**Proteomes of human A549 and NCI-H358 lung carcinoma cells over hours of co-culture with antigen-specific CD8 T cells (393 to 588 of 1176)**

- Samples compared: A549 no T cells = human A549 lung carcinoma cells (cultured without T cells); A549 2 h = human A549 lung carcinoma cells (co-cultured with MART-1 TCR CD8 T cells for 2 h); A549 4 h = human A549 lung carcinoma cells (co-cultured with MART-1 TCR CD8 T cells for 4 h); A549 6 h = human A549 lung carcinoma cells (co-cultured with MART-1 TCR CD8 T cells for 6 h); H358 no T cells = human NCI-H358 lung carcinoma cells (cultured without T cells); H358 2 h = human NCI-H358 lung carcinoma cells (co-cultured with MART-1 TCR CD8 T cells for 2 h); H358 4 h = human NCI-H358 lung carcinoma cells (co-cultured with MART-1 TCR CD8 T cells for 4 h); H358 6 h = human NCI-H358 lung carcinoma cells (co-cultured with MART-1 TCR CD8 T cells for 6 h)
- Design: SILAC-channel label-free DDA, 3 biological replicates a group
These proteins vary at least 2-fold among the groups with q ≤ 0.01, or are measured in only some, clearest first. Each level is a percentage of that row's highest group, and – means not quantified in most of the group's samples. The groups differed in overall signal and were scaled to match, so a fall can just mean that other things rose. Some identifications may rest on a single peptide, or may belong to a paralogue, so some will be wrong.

symbol	description	A549 no T cells	A549 2 h	A549 4 h	A549 6 h	H358 no T cells	H358 2 h	H358 4 h	H358 6 h
RPL27	Large ribosomal subunit protein eL27	42	63	70	100	43	29	18	12
CRELD2	Protein disulfide isomerase CRELD2	–	9	13	10	45	38	71	100
BCAT2	Branched-chain-amino-acid aminotransferase, mitochondrial	75	100	72	97	47	20	16	6
APOBEC3C	DNA dC->dU-editing enzyme APOBEC-3C	100	83	96	71	–	11	13	–
RPS7	Small ribosomal subunit protein eS7	97	69	97	100	49	49	46	21
ATAD2	ATPase family AAA domain-containing protein 2	7	–	11	–	73	100	37	28
GNAS	Guanine nucleotide-binding protein G(s) subunit alpha isoforms XLas	76	77	82	100	18	18	17	15
SYNE2	Nesprin-2	–	–	5	–	61	33	100	49
CNPY3	Protein canopy homolog 3	18	11	11	6	27	49	49	100
RAP1GDS1	Rap1 GTPase-GDP dissociation stimulator 1	16	18	24	10	43	40	60	100
PEF1	Peflin	41	54	8	47	59	39	55	100
EEA1	Early endosome antigen 1	24	16	19	17	56	38	48	100
GOT1	Aspartate aminotransferase, cytoplasmic	84	100	75	100	21	46	27	17
SQSTM1	Sequestosome-1	82	100	72	33	19	14	9	13
EIF3M	Eukaryotic translation initiation factor 3 subunit M	82	85	100	82	16	20	40	17
ACSF2	Medium-chain acyl-CoA ligase ACSF2, mitochondrial	13	9	24	37	87	72	100	54
ACSL4	Long-chain-fatty-acid--CoA ligase 4	6	7	–	–	44	100	72	61
GPD1L	Glycerol-3-phosphate dehydrogenase 1-like protein	15	32	18	6	25	100	77	62
HMOX2	Heme oxygenase 2	22	19	23	17	78	48	71	100
ACOT9	Acyl-coenzyme A thioesterase 9, mitochondrial	100	97	92	86	40	40	41	14
RPL35A	Large ribosomal subunit protein eL33	65	68	80	100	22	20	8	–
DHRS7	Dehydrogenase/reductase SDR family member 7	76	75	100	93	15	39	16	14
LRRFIP1	Leucine-rich repeat flightless-interacting protein 1	100	81	84	82	19	35	38	69
TFAM	Transcription factor A, mitochondrial	19	18	16	16	75	47	41	100
NSFL1C	NSFL1 cofactor p47	100	77	55	62	29	23	13	37
SUPT5H	Transcription elongation factor SPT5	77	97	100	89	27	37	62	12
STT3B	Dolichyl-diphosphooligosaccharide--protein glycosyltransferase subunit STT3B	44	75	100	71	6	16	25	17
SRXN1	Sulfiredoxin-1	51	100	73	77	17	10	20	23
ACADSB	Short/branched chain specific acyl-CoA dehydrogenase, mitochondrial	84	99	99	100	–	9	11	–
FTO	Alpha-ketoglutarate-dependent dioxygenase FTO	22	12	12	18	63	41	31	100
EIF2A	Eukaryotic translation initiation factor 2A	60	100	85	97	13	33	26	18
YKT6	Synaptobrevin homolog YKT6	88	100	67	78	–	27	19	13
TBL1XR1	F-box-like/WD repeat-containing protein TBL1XR1	12	11	10	23	98	100	95	94
SH3GL1	Endophilin-A2	19	17	12	10	45	62	60	100
PPP1R12A	Protein phosphatase 1 regulatory subunit 12A	41	23	39	39	98	58	81	100
ACTN4	Alpha-actinin-4	100	82	79	78	51	32	35	62
TUBB3	Tubulin beta-3 chain	100	84	71	84	25	41	31	33
DPF2	Zinc finger protein ubi-d4	10	10	–	–	95	56	100	91
PPA2	Inorganic pyrophosphatase 2, mitochondrial	32	28	29	31	100	77	74	82
HDLBP	Vigilin	100	93	82	81	32	32	38	20
GRPEL1	GrpE protein homolog 1, mitochondrial	39	27	33	26	88	70	97	100
CYCS	Cytochrome c	94	100	91	86	42	29	40	27
TCEA1	Transcription elongation factor A protein 1	29	17	22	23	71	38	48	100
FUBP3	Far upstream element-binding protein 3	30	21	24	25	94	57	54	100
MMUT	Methylmalonyl-CoA mutase, mitochondrial	17	19	16	14	89	84	100	70
ANXA11	Annexin A11	95	84	94	100	29	21	37	34
TPD52L2	Tumor protein D54	34	30	21	29	79	37	55	100
COPB2	Coatomer subunit beta'	92	100	89	93	28	46	31	12
ERH	Enhancer of rudimentary homolog	28	26	19	20	80	55	37	100
DUSP3	Dual specificity protein phosphatase 3	100	76	29	97	–	22	12	44
LSR	Lipolysis-stimulated lipoprotein receptor	–	13	–	14	100	94	93	72
BLM	RecQ-like DNA helicase BLM	–	–	5	15	100	65	–	–
RAB8A	Ras-related protein Rab-8A	100	56	54	57	24	58	31	12
FLOT1	Flotillin-1	79	100	98	98	8	14	20	18
CRYZ	Quinone oxidoreductase	100	80	69	94	17	33	30	19
VAPB	Vesicle-associated membrane protein-associated protein B/C	24	24	24	23	89	61	63	100
SND1	Staphylococcal nuclease domain-containing protein 1	100	86	82	95	47	42	50	33
PDCD6IP	Programmed cell death 6-interacting protein	72	100	85	81	30	37	30	26
NIFK	MKI67 FHA domain-interacting nucleolar phosphoprotein	28	60	100	61	12	63	13	12
TM9SF4	Transmembrane 9 superfamily member 4	100	96	66	91	12	19	31	14
ATP5MJ	ATP synthase F(0) complex subunit j, mitochondrial	91	80	54	100	23	26	20	18
BROX	BRO1 domain-containing protein BROX	70	88	78	100	24	26	15	–
OSBP	Oxysterol-binding protein 1	100	51	90	90	12	56	90	14
FKBP4	Peptidyl-prolyl cis-trans isomerase FKBP4	100	82	89	80	33	40	43	34
MRPL17	Large ribosomal subunit protein bL17m	34	5	16	16	57	37	37	100
CTSZ	Cathepsin Z	93	99	94	100	14	–	13	29
COPA	Coatomer subunit alpha	58	94	84	100	32	49	24	16
IAH1	Isoamyl acetate-hydrolyzing esterase 1 homolog	70	61	70	100	–	19	9	21
CLNS1A	Methylosome subunit pICln	16	15	11	11	45	50	50	100
NDUFA12	NADH dehydrogenase [ubiquinone] 1 alpha subcomplex subunit 12	100	70	65	81	39	46	25	11
DBI	Acyl-CoA-binding protein	32	28	22	21	63	49	67	100
NDUFAF2	NADH dehydrogenase [ubiquinone] 1 alpha subcomplex assembly factor 2	100	54	88	62	44	15	28	55
BZW2	eIF5-mimic protein 1	100	75	85	97	27	67	46	9
RPL36	Large ribosomal subunit protein eL36	59	75	42	100	18	35	12	11
MCRIP1	Mapk-regulated corepressor-interacting protein 1	17	14	15	14	38	54	54	100
IQGAP1	Ras GTPase-activating-like protein IQGAP1	99	96	87	100	29	43	41	26
CCT4	T-complex protein 1 subunit delta	100	89	74	98	46	69	59	30
BCAM	Basal cell adhesion molecule	6	14	35	21	71	58	26	100
RFC2	Replication factor C subunit 2	25	12	39	45	90	100	100	65
DCTPP1	dCTP pyrophosphatase 1	100	52	82	67	18	27	8	54
HNRNPDL	Heterogeneous nuclear ribonucleoprotein D-like	32	28	32	27	100	57	73	80
IPO5	Importin-5	28	30	29	23	69	57	59	100
LEMD2	LEM domain-containing protein 2	7	21	6	35	68	35	44	100
SMC3	Structural maintenance of chromosomes protein 3	21	27	28	23	66	72	100	46
GADD45GIP1	Large ribosomal subunit protein mL64	21	15	17	15	46	27	71	100
NDUFS2	NADH dehydrogenase [ubiquinone] iron-sulfur protein 2, mitochondrial	76	54	77	100	39	19	29	9
YARS1	Tyrosine--tRNA ligase, cytoplasmic	75	100	95	95	17	29	9	25
GLO1	Lactoylglutathione lyase	24	26	22	25	94	58	45	100
TRIM28	Transcription intermediary factor 1-beta	35	42	40	31	95	74	100	67
CHERP	Calcium homeostasis endoplasmic reticulum protein	17	25	14	16	60	36	54	100
COPS8	COP9 signalosome complex subunit 8	13	21	13	14	63	40	47	100
PES1	Pescadillo homolog	28	92	100	94	11	74	15	28
UBQLN4	Ubiquilin-4	22	17	12	11	51	45	56	100
RNF213	E3 ubiquitin-protein ligase RNF213	44	59	97	100	–	14	–	–
PABPN1	Polyadenylate-binding protein 2	37	43	19	12	100	47	88	91
CUX1	Homeobox protein cut-like 1	36	25	22	11	56	24	30	100
HNRNPH1	Heterogeneous nuclear ribonucleoprotein H	35	34	33	30	100	52	64	82
CEACAM5	Cell adhesion molecule CEACAM5	22	29	29	12	100	67	70	100
OGFR	Opioid growth factor receptor	29	26	21	14	66	59	82	100
RASA1	Ras GTPase-activating protein 1	17	13	–	14	30	100	61	–
VCP	Transitional endoplasmic reticulum ATPase	100	96	92	90	48	35	37	42
TMPO	Lamina-associated polypeptide 2, isoform alpha	41	30	34	29	72	67	69	100
DNAJB11	DnaJ homolog subfamily B member 11	19	22	25	20	70	63	74	100
EHD1	EH domain-containing protein 1	86	80	82	100	23	46	32	21
TXNDC12	Thioredoxin domain-containing protein 12	32	30	29	21	81	46	53	100
NDUFA4	Cytochrome c oxidase subunit NDUFA4	51	100	98	96	47	15	30	29
STAT3	Signal transducer and activator of transcription 3	100	76	71	35	14	18	17	–
ZYX	Zyxin	100	99	82	95	15	13	19	45
SLK	STE20-like serine/threonine-protein kinase	96	100	77	69	16	60	17	13
TBRG4	FAST kinase domain-containing protein 4	43	55	59	100	–	–	8	–
SRSF1	Serine/arginine-rich splicing factor 1	41	25	26	27	68	45	47	100
CALR	Calreticulin	40	33	32	31	84	51	66	100
CLTC	Clathrin heavy chain 1	98	98	98	100	36	56	52	37
PRKCSH	Glucosidase 2 subunit beta	31	27	34	27	75	46	64	100
PMVK	Phosphomevalonate kinase	51	41	33	27	11	76	98	100
TDRKH	Tudor and KH domain-containing protein	–	10	–	–	47	38	42	100
BIRC6	Dual E2 ubiquitin-conjugating enzyme/E3 ubiquitin-protein ligase BIRC6	61	100	26	77	–	–	10	–
RAB34	Ras-related protein Rab-34	56	83	100	50	–	16	9	–
MYOF	Myoferlin	66	100	76	90	34	41	37	16
MDH1	Malate dehydrogenase, cytoplasmic	90	100	83	80	34	39	42	35
HMGB3	High mobility group protein B3	32	32	19	27	98	50	62	100
PTMA	Prothymosin alpha	25	18	21	16	100	40	46	65
DNAJA1	DnaJ homolog subfamily A member 1	94	100	96	100	40	57	44	31
NUP58	Nucleoporin p58/p45	18	7	18	13	41	27	47	100
RRP1B	Ribosomal RNA processing protein 1 homolog B	34	59	93	100	21	14	9	–
INPP4B	Inositol polyphosphate 4-phosphatase type II	17	23	13	20	14	74	100	92
SRSF7	Serine/arginine-rich splicing factor 7	25	32	29	31	100	47	66	71
MYL6	Myosin light polypeptide 6	39	28	30	30	73	51	59	100
HINT2	Adenosine 5'-monophosphoramidase HINT2	95	79	100	85	33	26	23	41
ILVBL	2-hydroxyacyl-CoA lyase 2	32	45	100	39	14	20	14	11
MFF	Mitochondrial fission factor	100	66	66	67	20	27	21	28
UBAP2L	Ubiquitin-associated protein 2-like	33	23	28	27	45	48	45	100
NAGK	N-acetyl-D-glucosamine kinase	88	85	77	100	–	–	15	15
STMN2	Stathmin-2	20	18	22	18	75	44	68	100
ENSA	Alpha-endosulfine	39	36	17	22	76	48	67	100
SSB	Lupus La protein	38	33	31	32	92	59	67	100
SYNJ2BP	Synaptojanin-2-binding protein	29	23	27	21	66	56	49	100
ZGPAT	Zinc finger CCCH-type with G patch domain-containing protein	–	–	–	5	100	33	32	78
CHMP1A	Charged multivesicular body protein 1a	12	11	9	–	18	100	16	57
AP2M1	AP-2 complex subunit mu	77	84	100	89	–	28	14	–
DRAP1	Dr1-associated corepressor	37	13	–	12	99	74	46	100
UBA2	SUMO-activating enzyme subunit 2	83	84	86	100	34	38	49	22
LGALS1	Galectin-1	38	30	34	29	66	59	63	100
PBDC1	Protein PBDC1	71	99	92	100	–	7	68	–
DNAJC8	DnaJ homolog subfamily C member 8	15	17	22	15	49	43	52	100
ATXN2	Ataxin-2	86	100	99	95	–	–	11	–
MIX23	Protein MIX23	27	24	20	12	100	49	47	80
FAHD2A/FAHD2B	Oxaloacetate tautomerase FAHD2A, mitochondrial	–	25	44	10	43	100	66	67
GCLM	Glutamate--cysteine ligase regulatory subunit	61	84	67	100	20	27	32	27
CBFB	Core-binding factor subunit beta	–	–	–	8	69	57	80	100
HEBP1	Heme-binding protein 1	76	63	70	100	19	8	28	57
EIF3L	Eukaryotic translation initiation factor 3 subunit L	63	71	71	100	23	28	23	29
LEMD3	Inner nuclear membrane protein Man1	–	10	19	–	78	89	100	68
MYO6	Unconventional myosin-VI	9	17	16	13	39	100	71	44
UBE2C	Ubiquitin-conjugating enzyme E2 C	–	19	15	–	43	100	74	73
PCYOX1	Prenylcysteine oxidase 1	64	76	77	100	23	21	33	28
UBXN7	UBX domain-containing protein 7	16	17	13	15	80	28	98	100
VDAC2	Non-selective voltage-gated ion channel VDAC2	88	99	100	100	49	44	57	40
VIM	Vimentin	100	89	78	93	55	23	36	49
WTAP	Pre-mRNA-splicing regulator WTAP	15	22	20	19	41	30	60	100
PCNP	PEST proteolytic signal-containing nuclear protein	37	21	28	20	69	43	64	100
HLA-A	HLA class I histocompatibility antigen, A alpha chain	45	43	39	26	95	84	65	100
ANLN	Anillin	19	27	48	9	50	100	97	59
MAX	Protein max	–	–	13	–	78	11	39	100
SCPEP1	Retinoid-inducible serine carboxypeptidase	29	25	19	24	100	62	69	78
LAMP1	Lysosome-associated membrane glycoprotein 1	26	15	22	14	80	62	41	100
TMED1	Transmembrane emp24 domain-containing protein 1	20	18	25	12	50	17	59	100
MAP2K2	Dual specificity mitogen-activated protein kinase kinase 2	66	98	100	83	21	30	31	22
SLC25A13	Electrogenic aspartate/glutamate antiporter SLC25A13, mitochondrial	64	64	74	100	16	54	41	10
ANP32A	Acidic leucine-rich nuclear phosphoprotein 32 family member A	31	33	29	31	78	45	53	100
TRIOBP	TRIO and F-actin-binding protein	15	14	16	13	44	55	38	100
POFUT1	GDP-fucose protein O-fucosyltransferase 1	82	81	88	100	22	39	18	20
CIRBP	Cold-inducible RNA-binding protein	18	13	17	17	100	27	62	69
CPSF6	Cleavage and polyadenylation specificity factor subunit 6	29	32	48	19	96	63	100	76
FLII	Protein flightless-1 homolog	88	100	87	96	19	41	27	19
ALDH6A1	Methylmalonate-semialdehyde/malonate-semialdehyde dehydrogenase [acylating], mitochondrial	22	17	11	13	56	100	81	37
COPG2	Coatomer subunit gamma-2	84	48	46	100	–	14	19	–
SMU1	WD40 repeat-containing protein SMU1	62	66	100	87	30	30	46	20
BYSL	Bystin	71	84	100	99	23	67	46	10
PSME1	Proteasome activator complex subunit 1	40	35	37	36	81	74	66	100
SRSF3	Serine/arginine-rich splicing factor 3	37	27	28	29	100	44	50	81
RBM10	RNA-binding protein 10	27	21	30	28	65	63	69	100
UBA3	NEDD8-activating enzyme E1 catalytic subunit	14	22	36	24	63	100	96	73
RIDA	2-iminobutanoate/2-iminopropanoate deaminase	11	10	15	19	69	100	83	51
GSPT2	Eukaryotic peptide chain release factor GTP-binding subunit ERF3B	100	83	80	91	18	34	25	39
CPSF7	Cleavage and polyadenylation specificity factor subunit 7	23	17	19	28	100	40	78	62
DCUN1D1	DCN1-like protein 1	–	22	14	–	14	57	45	100
PSMB1	Proteasome subunit beta type-1	76	99	95	100	50	45	50	21
HADH	Hydroxyacyl-coenzyme A dehydrogenase, mitochondrial	13	19	29	17	69	100	99	43
AP3B1	AP-3 complex subunit beta-1	11	86	67	100	13	10	31	20
ZC3HAV1	Zinc finger CCCH-type antiviral protein 1	68	96	90	100	27	27	23	26
NOL11	Nucleolar protein 11	54	100	73	80	17	30	83	16
SLC25A22	Mitochondrial glutamate carrier 1	14	28	34	35	48	89	100	46
POLR1C	DNA-directed RNA polymerases I and III subunit RPAC1	50	11	26	32	73	43	100	71
PRMT1	Protein arginine N-methyltransferase 1	65	85	87	100	24	42	30	21
GBE1	1,4-alpha-glucan-branching enzyme	66	100	86	99	17	35	26	–